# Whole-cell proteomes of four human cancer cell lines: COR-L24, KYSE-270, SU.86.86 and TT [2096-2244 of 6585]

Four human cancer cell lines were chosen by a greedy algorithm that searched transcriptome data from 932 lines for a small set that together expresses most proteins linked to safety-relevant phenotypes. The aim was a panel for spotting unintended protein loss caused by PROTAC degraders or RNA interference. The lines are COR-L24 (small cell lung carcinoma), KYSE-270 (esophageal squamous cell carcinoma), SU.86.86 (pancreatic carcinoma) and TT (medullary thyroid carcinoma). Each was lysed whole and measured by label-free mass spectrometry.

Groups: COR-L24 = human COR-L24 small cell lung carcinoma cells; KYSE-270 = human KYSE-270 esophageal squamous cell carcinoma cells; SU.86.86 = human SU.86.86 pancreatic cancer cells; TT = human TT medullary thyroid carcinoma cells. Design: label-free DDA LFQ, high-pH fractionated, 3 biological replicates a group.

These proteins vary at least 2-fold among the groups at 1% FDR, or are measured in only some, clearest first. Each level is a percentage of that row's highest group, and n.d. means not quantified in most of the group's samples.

* Transmembrane protein 87B (TMEM87B) [Q96K49] — COR-L24 = 39, KYSE-270 = 8, SU.86.86 = 100, TT = 21
* Epoxide hydrolase 4 (EPHX4) [Q8IUS5] — COR-L24 = 5, KYSE-270 = 45, SU.86.86 = 100, TT = n.d.
* Sorting nexin-18 (SNX18) [Q96RF0] — COR-L24 = 23, KYSE-270 = 100, SU.86.86 = 19, TT = 23
* Splicing regulator ARVCF (ARVCF) [O00192] — COR-L24 = 76, KYSE-270 = 42, SU.86.86 = 100, TT = 8
* Gamma-synuclein (SNCG) [O76070] — COR-L24 = 100, KYSE-270 = n.d., SU.86.86 = 19, TT = 70
* Cytokine receptor-like factor 1 (CRLF1) [O75462] — COR-L24 = 100, KYSE-270 = 16, SU.86.86 = n.d., TT = n.d.
* RNA-binding protein NOB1 (NOB1) [Q9ULX3] — COR-L24 = 21, KYSE-270 = 100, SU.86.86 = 97, TT = 22
* Zinc finger protein 483 (ZNF483) [Q8TF39] — COR-L24 = 16, KYSE-270 = 100, SU.86.86 = 8, TT = 62
* Max-like protein X (MLX) [Q9UH92] — COR-L24 = 100, KYSE-270 = 5, SU.86.86 = n.d., TT = n.d.
* Dynamin-binding protein (DNMBP) [Q6XZF7] — COR-L24 = 100, KYSE-270 = 7, SU.86.86 = 96, TT = 69
* Acylamino-acid-releasing enzyme (APEH) [P13798] — COR-L24 = 97, KYSE-270 = 25, SU.86.86 = 24, TT = 100
* A-kinase anchor protein 8 (AKAP8) [O43823] — COR-L24 = 19, KYSE-270 = 100, SU.86.86 = 44, TT = 32
* Multifunctional protein CAD (CAD) [P27708] — COR-L24 = 100, KYSE-270 = 68, SU.86.86 = 28, TT = 44
* Serine palmitoyltransferase 1 (SPTLC1) [O15269] — COR-L24 = 20, KYSE-270 = 74, SU.86.86 = 100, TT = 51
* Signal peptide peptidase (HM13) [Q8TCT9] — COR-L24 = 24, KYSE-270 = 40, SU.86.86 = 100, TT = 18
* Probable ATP-dependent RNA helicase DDX60-like (DDX60L) [Q5H9U9] — COR-L24 = n.d., KYSE-270 = 19, SU.86.86 = 100, TT = n.d.
* Unconventional myosin-X (MYO10) [Q9HD67] — COR-L24 = 17, KYSE-270 = 100, SU.86.86 = 7, TT = n.d.
* Glutathione peroxidase 2 (GPX2) [P18283] — COR-L24 = n.d., KYSE-270 = 8, SU.86.86 = n.d., TT = 100
* Nucleolar protein 10 (NOL10) [Q9BSC4] — COR-L24 = 27, KYSE-270 = 100, SU.86.86 = 79, TT = 28
* DnaJ homolog subfamily A member 3, mitochondrial (DNAJA3) [Q96EY1] — COR-L24 = 19, KYSE-270 = 68, SU.86.86 = 100, TT = 50
* Calpain-1 catalytic subunit (CAPN1) [P07384] — COR-L24 = 51, KYSE-270 = 26, SU.86.86 = 100, TT = 96
* Diphosphoinositol polyphosphate phosphohydrolase 1 (NUDT3) [O95989] — COR-L24 = 100, KYSE-270 = 12, SU.86.86 = 10, TT = 56
* CDGSH iron-sulfur domain-containing protein 3, mitochondrial (CISD3) [P0C7P0] — COR-L24 = 20, KYSE-270 = 14, SU.86.86 = 100, TT = 35
* Pyruvate kinase PKM (PKM) [P14618] — COR-L24 = 100, KYSE-270 = 19, SU.86.86 = 49, TT = 60
* Zinc finger and SCAN domain-containing protein 18 (ZSCAN18) [Q8TBC5] — COR-L24 = 100, KYSE-270 = 43, SU.86.86 = 8, TT = n.d.
* T-box transcription factor TBX3 (TBX3) [O15119] — COR-L24 = n.d., KYSE-270 = 8, SU.86.86 = n.d., TT = 100
* 1-phosphatidylinositol 4,5-bisphosphate phosphodiesterase beta-4 (PLCB4) [Q15147] — COR-L24 = 56, KYSE-270 = 15, SU.86.86 = n.d., TT = 100
* Brefeldin A-inhibited guanine nucleotide-exchange protein 1 (ARFGEF1) [Q9Y6D6] — COR-L24 = 94, KYSE-270 = 28, SU.86.86 = 43, TT = 100
* Rho GTPase-activating protein 5 (ARHGAP5) [Q13017] — COR-L24 = 56, KYSE-270 = 5, SU.86.86 = 14, TT = 100
* Lysosomal alpha-glucosidase (GAA) [P10253] — COR-L24 = 21, KYSE-270 = 72, SU.86.86 = 39, TT = 100
* Alpha-2-macroglobulin receptor-associated protein (LRPAP1) [P30533] — COR-L24 = 22, KYSE-270 = 65, SU.86.86 = 48, TT = 100
* Poly(A) RNA polymerase, mitochondrial (MTPAP) [Q9NVV4] — COR-L24 = 24, KYSE-270 = 100, SU.86.86 = 28, TT = 27
* DIS3-like exonuclease 2 (DIS3L2) [Q8IYB7] — COR-L24 = 100, KYSE-270 = 37, SU.86.86 = 12, TT = 65
* Vacuolar protein sorting-associated protein 26C (VPS26C) [O14972] — COR-L24 = 13, KYSE-270 = 57, SU.86.86 = 71, TT = 100
* D-glutamate cyclase, mitochondrial (DGLUCY) [Q7Z3D6] — COR-L24 = 79, KYSE-270 = 94, SU.86.86 = 17, TT = 100
* Dimethyladenosine transferase (DIMT1) [Q9UNQ2] — COR-L24 = 13, KYSE-270 = 55, SU.86.86 = 100, TT = 12
* Testis-expressed protein 2 (TEX2) [Q8IWB9] — COR-L24 = 12, KYSE-270 = 100, SU.86.86 = 38, TT = 79
* Kinesin light chain 2 (KLC2) [Q9H0B6] — COR-L24 = 60, KYSE-270 = 23, SU.86.86 = 32, TT = 100
* Ras GTPase-activating protein 1 (RASA1) [P20936] — COR-L24 = 25, KYSE-270 = 14, SU.86.86 = 100, TT = 20
* Lysophosphatidic acid phosphatase type 6 (ACP6) [Q9NPH0] — COR-L24 = 18, KYSE-270 = 31, SU.86.86 = 100, TT = 39
* Store-operated calcium entry-associated regulatory factor (SARAF) [Q96BY9] — COR-L24 = 46, KYSE-270 = 14, SU.86.86 = 60, TT = 100
* Xyloside xylosyltransferase 1 (XXYLT1) [Q8NBI6] — COR-L24 = 100, KYSE-270 = 54, SU.86.86 = 55, TT = 16
* Obg-like ATPase 1 (OLA1) [Q9NTK5] — COR-L24 = 100, KYSE-270 = 22, SU.86.86 = 45, TT = 50
* Inositol polyphosphate-4-phosphatase type I A (INPP4A) [Q96PE3] — COR-L24 = 100, KYSE-270 = 9, SU.86.86 = n.d., TT = 58
* Large ribosomal subunit protein mL49 (MRPL49) [Q13405] — COR-L24 = 21, KYSE-270 = 92, SU.86.86 = 100, TT = 81
* Glutathione S-transferase Mu 2 (GSTM2) [P28161] — COR-L24 = 100, KYSE-270 = n.d., SU.86.86 = n.d., TT = 18
* Succinate--CoA ligase [GDP-forming] subunit beta, mitochondrial (SUCLG2) [Q96I99] — COR-L24 = 26, KYSE-270 = 53, SU.86.86 = 100, TT = 83
* Nucleobindin-2 (NUCB2) [P80303] — COR-L24 = 44, KYSE-270 = 25, SU.86.86 = 40, TT = 100
* Torsin-1A-interacting protein 1 (TOR1AIP1) [Q5JTV8] — COR-L24 = 19, KYSE-270 = 66, SU.86.86 = 100, TT = 85
* Small ribosomal subunit protein uS17m (MRPS17) [Q9Y2R5] — COR-L24 = 16, KYSE-270 = 100, SU.86.86 = 42, TT = 19
* Rho guanine nucleotide exchange factor 28 (ARHGEF28) [Q8N1W1] — COR-L24 = 8, KYSE-270 = 16, SU.86.86 = 29, TT = 100
* Ubiquitin thioesterase OTUB1 (OTUB1) [Q96FW1] — COR-L24 = 66, KYSE-270 = 26, SU.86.86 = 25, TT = 100
* 2-oxoglutarate dehydrogenase complex component E1 (OGDH) [Q02218] — COR-L24 = 26, KYSE-270 = 53, SU.86.86 = 100, TT = 50
* Mitofusin-2 (MFN2) [O95140] — COR-L24 = 19, KYSE-270 = 100, SU.86.86 = 96, TT = 95
* Ezrin (EZR) [P15311] — COR-L24 = 63, KYSE-270 = 36, SU.86.86 = 100, TT = 28
* Erbin (ERBIN) [Q96RT1] — COR-L24 = 18, KYSE-270 = 45, SU.86.86 = 100, TT = 59
* WD repeat-containing protein 36 (WDR36) [Q8NI36] — COR-L24 = 23, KYSE-270 = 100, SU.86.86 = 66, TT = 20
* Glucocorticoid modulatory element-binding protein 2 (GMEB2) [Q9UKD1] — COR-L24 = 68, KYSE-270 = 100, SU.86.86 = 84, TT = 8
* Ribonuclease P protein subunit p25-like protein (RPP25L) [Q8N5L8] — COR-L24 = 100, KYSE-270 = 72, SU.86.86 = 16, TT = n.d.
* Enoyl-CoA delta isomerase 2 (ECI2) [O75521] — COR-L24 = 100, KYSE-270 = 44, SU.86.86 = 21, TT = 78
* Zinc finger CCCH-type antiviral protein 1 (ZC3HAV1) [Q7Z2W4] — COR-L24 = 26, KYSE-270 = 42, SU.86.86 = 100, TT = 37
* 6-phosphogluconolactonase (PGLS) [O95336] — COR-L24 = 100, KYSE-270 = 25, SU.86.86 = 31, TT = 99
* Zinc finger protein 827 (ZNF827) [Q17R98] — COR-L24 = 7, KYSE-270 = 28, SU.86.86 = 52, TT = 100
* Intraflagellar transport protein 81 homolog (IFT81) [Q8WYA0] — COR-L24 = 100, KYSE-270 = 9, SU.86.86 = n.d., TT = 7
* Large ribosomal subunit protein bL28m (MRPL28) [Q13084] — COR-L24 = 22, KYSE-270 = 100, SU.86.86 = 94, TT = 68
* Pentraxin-related protein PTX3 (PTX3) [P26022] — COR-L24 = 11, KYSE-270 = 42, SU.86.86 = 100, TT = n.d.
* Serine/arginine-rich splicing factor 11 (SRSF11) [Q05519] — COR-L24 = 88, KYSE-270 = 100, SU.86.86 = 60, TT = 22
* Putative lipid scramblase CLPTM1 (CLPTM1) [O96005] — COR-L24 = 19, KYSE-270 = 43, SU.86.86 = 33, TT = 100
* Membrane protein FAM174B (FAM174B) [Q3ZCQ3] — COR-L24 = 95, KYSE-270 = 6, SU.86.86 = 50, TT = 100
* Signal recognition particle receptor subunit beta (SRPRB) [Q9Y5M8] — COR-L24 = 26, KYSE-270 = 100, SU.86.86 = 76, TT = 24
* DBIRD complex subunit ZNF326 (ZNF326) [Q5BKZ1] — COR-L24 = 26, KYSE-270 = 100, SU.86.86 = 65, TT = 23
* Kinesin-like protein KIF20B (KIF20B) [Q96Q89] — COR-L24 = 85, KYSE-270 = 100, SU.86.86 = 78, TT = 13
* Nuclear nucleic acid-binding protein C1D (C1D) [Q13901] — COR-L24 = 9, KYSE-270 = 62, SU.86.86 = 100, TT = 58
* Phosphatidylserine lipase ABHD16A (ABHD16A) [O95870] — COR-L24 = 20, KYSE-270 = 30, SU.86.86 = 74, TT = 100
* Dual specificity tyrosine-phosphorylation-regulated kinase 1A (DYRK1A) [Q13627] — COR-L24 = 100, KYSE-270 = 16, SU.86.86 = 31, TT = 83
* Interleukin-1 receptor-associated kinase 3 (IRAK3) [Q9Y616] — COR-L24 = n.d., KYSE-270 = 4, SU.86.86 = 100, TT = n.d.
* Solute carrier family 2, facilitated glucose transporter member 3 (SLC2A3/SLC2A14) [P11169] — COR-L24 = n.d., KYSE-270 = 100, SU.86.86 = 15, TT = 14
* Interleukin-1 receptor accessory protein (IL1RAP) [Q9NPH3] — COR-L24 = n.d., KYSE-270 = 100, SU.86.86 = 17, TT = n.d.
* Dynein light chain roadblock-type 1 (DYNLRB1/DYNLRB2) [Q9NP97] — COR-L24 = 100, KYSE-270 = 18, SU.86.86 = 16, TT = 23
* Cathepsin L2 (CTSV) [O60911] — COR-L24 = 8, KYSE-270 = 100, SU.86.86 = 20, TT = n.d.
* Guanine nucleotide-binding protein-like 1 (GNL1) [P36915] — COR-L24 = 100, KYSE-270 = 25, SU.86.86 = 21, TT = 50
* Quinone oxidoreductase (CRYZ) [Q08257] — COR-L24 = 39, KYSE-270 = 100, SU.86.86 = 43, TT = 25
* Ubiquitin-like modifier-activating enzyme ATG7 (ATG7) [O95352] — COR-L24 = 62, KYSE-270 = 6, SU.86.86 = 100, TT = n.d.
* Uncharacterized protein C19orf47 (C19orf47) [Q8N9M1] — COR-L24 = 22, KYSE-270 = 31, SU.86.86 = 100, TT = 29
* Tropomyosin alpha-1 chain (TPM1) [P09493] — COR-L24 = 100, KYSE-270 = 24, SU.86.86 = 42, TT = 21
* Uncharacterized aarF domain-containing protein kinase 2 (ADCK2) [Q7Z695] — COR-L24 = 16, KYSE-270 = 10, SU.86.86 = n.d., TT = 100
* L-xylulose reductase (DCXR) [Q7Z4W1] — COR-L24 = 69, KYSE-270 = 87, SU.86.86 = 24, TT = 100
* Leucine-rich repeat-containing protein 41 (LRRC41) [Q15345] — COR-L24 = 11, KYSE-270 = 100, SU.86.86 = 30, TT = 64
* Tensin-3 (TNS3) [Q68CZ2] — COR-L24 = 15, KYSE-270 = 37, SU.86.86 = 100, TT = 11
* Alpha-methylacyl-CoA racemase (AMACR) [Q9UHK6] — COR-L24 = 100, KYSE-270 = 41, SU.86.86 = 16, TT = 76
* Glutamine synthetase (GLUL) [P15104] — COR-L24 = 14, KYSE-270 = 41, SU.86.86 = 100, TT = 20
* 85/88 kDa calcium-independent phospholipase A2 (PLA2G6) [O60733] — COR-L24 = 100, KYSE-270 = n.d., SU.86.86 = n.d., TT = 9
* Protein PBDC1 (PBDC1) [Q9BVG4] — COR-L24 = 99, KYSE-270 = 20, SU.86.86 = 56, TT = 100
* Clathrin interactor 1 (CLINT1) [Q14677] — COR-L24 = 59, KYSE-270 = 23, SU.86.86 = 69, TT = 100
* RUN and FYVE domain-containing protein 1 (RUFY1) [Q96T51] — COR-L24 = 41, KYSE-270 = 26, SU.86.86 = 22, TT = 100
* Solute carrier family 12 member 4 (SLC12A4) [Q9UP95] — COR-L24 = 18, KYSE-270 = 32, SU.86.86 = 39, TT = 100
* Oxygen-dependent coproporphyrinogen-III oxidase, mitochondrial (CPOX) [P36551] — COR-L24 = 35, KYSE-270 = 100, SU.86.86 = 55, TT = 24
* Tyrosine-protein kinase ABL2 (ABL2) [P42684] — COR-L24 = 85, KYSE-270 = 11, SU.86.86 = 15, TT = 100
* AH receptor-interacting protein (AIP) [O00170] — COR-L24 = 74, KYSE-270 = 33, SU.86.86 = 25, TT = 100
* DNA fragmentation factor subunit beta (DFFB) [O76075] — COR-L24 = 4, KYSE-270 = 100, SU.86.86 = 6, TT = n.d.
* Copper homeostasis protein cutC homolog (CUTC) [Q9NTM9] — COR-L24 = 100, KYSE-270 = 31, SU.86.86 = 15, TT = 16
* Protein OSCP1 (OSCP1) [Q8WVF1] — COR-L24 = 100, KYSE-270 = n.d., SU.86.86 = n.d., TT = 10
* Gem-associated protein 2 (GEMIN2) [O14893] — COR-L24 = 100, KYSE-270 = 79, SU.86.86 = 17, TT = 42
* Zinc finger protein 106 (ZNF106) [Q9H2Y7] — COR-L24 = 8, KYSE-270 = 100, SU.86.86 = 74, TT = 13
* Integrin alpha-1 (ITGA1) [P56199] — COR-L24 = n.d., KYSE-270 = 9, SU.86.86 = 100, TT = 56
* Sphingomyelin phosphodiesterase (SMPD1) [P17405] — COR-L24 = 100, KYSE-270 = 7, SU.86.86 = 36, TT = 91
* N-acetylneuraminate (7)9-O-acetyltransferase (CASD1) [Q96PB1] — COR-L24 = 100, KYSE-270 = n.d., SU.86.86 = 9, TT = 33
* Arylsulfatase B (ARSB) [P15848] — COR-L24 = 30, KYSE-270 = 13, SU.86.86 = 22, TT = 100
* Protein farnesyltransferase subunit beta (FNTB) [P49356] — COR-L24 = 100, KYSE-270 = 25, SU.86.86 = 22, TT = 13
* Dynactin subunit 3 (DCTN3) [O75935] — COR-L24 = 70, KYSE-270 = 53, SU.86.86 = 24, TT = 100
* Ubiquitin-conjugating enzyme E2 R1 (CDC34) [P49427] — COR-L24 = 100, KYSE-270 = 16, SU.86.86 = 17, TT = 62
* Prefoldin subunit 2 (PFDN2) [Q9UHV9] — COR-L24 = 100, KYSE-270 = 32, SU.86.86 = 20, TT = 75
* Small glutamine-rich tetratricopeptide repeat-containing protein alpha (SGTA) [O43765] — COR-L24 = 100, KYSE-270 = 28, SU.86.86 = 22, TT = 54
* Serine/threonine-protein phosphatase 5 (PPP5C) [P53041] — COR-L24 = 100, KYSE-270 = 34, SU.86.86 = 22, TT = 87
* Endoplasmic reticulum membrane protein complex subunit 7 (EMC7) [Q9NPA0] — COR-L24 = 33, KYSE-270 = 85, SU.86.86 = 100, TT = 17
* Tetraspanin-1 (TSPAN1) [O60635] — COR-L24 = n.d., KYSE-270 = n.d., SU.86.86 = 100, TT = 12
* Pyridoxal kinase (PDXK) [O00764] — COR-L24 = 69, KYSE-270 = 19, SU.86.86 = 85, TT = 100
* Sphingosine-1-phosphate phosphatase 2 (SGPP2) [Q8IWX5] — COR-L24 = 11, KYSE-270 = n.d., SU.86.86 = 100, TT = 100
* Reticulocalbin-1 (RCN1) [Q15293] — COR-L24 = 100, KYSE-270 = 36, SU.86.86 = 98, TT = 21
* Zinc finger C3H1 domain-containing protein (ZFC3H1) [O60293] — COR-L24 = 31, KYSE-270 = 100, SU.86.86 = 63, TT = 20
* Cyclin-dependent kinase 13 (CDK13) [Q14004] — COR-L24 = 68, KYSE-270 = 96, SU.86.86 = 100, TT = 20
* Isochorismatase domain-containing protein 1 (ISOC1) [Q96CN7] — COR-L24 = 100, KYSE-270 = 31, SU.86.86 = 20, TT = 46
* Histone-lysine N-methyltransferase 2B (KMT2B) [Q9UMN6] — COR-L24 = 29, KYSE-270 = 34, SU.86.86 = 100, TT = 20
* Mediator of RNA polymerase II transcription subunit 19 (MED19) [A0JLT2] — COR-L24 = 74, KYSE-270 = 100, SU.86.86 = 34, TT = 14
* Neurabin-1 (PPP1R9A) [Q9ULJ8] — COR-L24 = 20, KYSE-270 = 10, SU.86.86 = 12, TT = 100
* Replication factor C subunit 2 (RFC2) [P35250] — COR-L24 = 79, KYSE-270 = 100, SU.86.86 = 90, TT = 28
* CCAAT/enhancer-binding protein delta (CEBPD) [P49716] — COR-L24 = n.d., KYSE-270 = 100, SU.86.86 = 48, TT = 11
* Interferon-induced protein with tetratricopeptide repeats 3 (IFIT3) [O14879] — COR-L24 = n.d., KYSE-270 = n.d., SU.86.86 = 100, TT = 11
* Protein FRA10AC1 (FRA10AC1) [Q70Z53] — COR-L24 = 100, KYSE-270 = 26, SU.86.86 = 19, TT = 13
* 5'-AMP-activated protein kinase subunit beta-1 (PRKAB1) [Q9Y478] — COR-L24 = 100, KYSE-270 = 22, SU.86.86 = 14, TT = 52
* Vitamin K-dependent gamma-carboxylase (GGCX) [P38435] — COR-L24 = 17, KYSE-270 = 32, SU.86.86 = 100, TT = 14
* Calcineurin B homologous protein 3 (TESC) [Q96BS2] — COR-L24 = 100, KYSE-270 = 14, SU.86.86 = n.d., TT = 22
* Choline dehydrogenase, mitochondrial (CHDH) [Q8NE62] — COR-L24 = 33, KYSE-270 = 24, SU.86.86 = 22, TT = 100
* Lysine--tRNA ligase (KARS1) [Q15046] — COR-L24 = 26, KYSE-270 = 74, SU.86.86 = 100, TT = 59
* U3 small nucleolar RNA-associated protein 25 homolog (UTP25) [Q68CQ4] — COR-L24 = 24, KYSE-270 = 100, SU.86.86 = 70, TT = 37
* TLC domain-containing protein 4 (TLCD4) [Q96MV1] — COR-L24 = 100, KYSE-270 = 22, SU.86.86 = 17, TT = 25
* GTP-binding protein 4 (GTPBP4) [Q9BZE4] — COR-L24 = 26, KYSE-270 = 100, SU.86.86 = 82, TT = 55
* MICOS complex subunit MIC13 (MICOS13) [Q5XKP0] — COR-L24 = 13, KYSE-270 = 75, SU.86.86 = 100, TT = 27
* Calpain small subunit 1 (CAPNS1) [P04632] — COR-L24 = 30, KYSE-270 = 24, SU.86.86 = 93, TT = 100
* Dehydrogenase/reductase SDR family member 7B (DHRS7B) [Q6IAN0] — COR-L24 = 19, KYSE-270 = 100, SU.86.86 = 84, TT = 32
* ADP-ribosyl cyclase/cyclic ADP-ribose hydrolase 2 (BST1) [Q10588] — COR-L24 = n.d., KYSE-270 = n.d., SU.86.86 = 100, TT = 8
* Ribonucleases P/MRP protein subunit POP1 (POP1) [Q99575] — COR-L24 = 29, KYSE-270 = 100, SU.86.86 = 80, TT = 25
* Intraflagellar transport protein 27 homolog (IFT27) [Q9BW83] — COR-L24 = 100, KYSE-270 = 13, SU.86.86 = 15, TT = 16
* Beta-1,4-galactosyltransferase 7 (B4GALT7) [Q9UBV7] — COR-L24 = 13, KYSE-270 = 100, SU.86.86 = 43, TT = 57
* Chromosome transmission fidelity protein 18 homolog (CHTF18) [Q8WVB6] — COR-L24 = 43, KYSE-270 = 100, SU.86.86 = 90, TT = 19
* Ribosomal RNA processing protein 1 homolog A (RRP1) [P56182] — COR-L24 = 24, KYSE-270 = 87, SU.86.86 = 100, TT = 29
* Serine/threonine-protein phosphatase PGAM5, mitochondrial (PGAM5) [Q96HS1] — COR-L24 = 24, KYSE-270 = 99, SU.86.86 = 100, TT = 51
* Serine/threonine-protein kinase N2 (PKN2) [Q16513] — COR-L24 = 42, KYSE-270 = 100, SU.86.86 = 50, TT = 26
* Dolichyl-diphosphooligosaccharide--protein glycosyltransferase subunit MAGT1 (MAGT1) [Q9H0U3] — COR-L24 = 20, KYSE-270 = 44, SU.86.86 = 100, TT = 23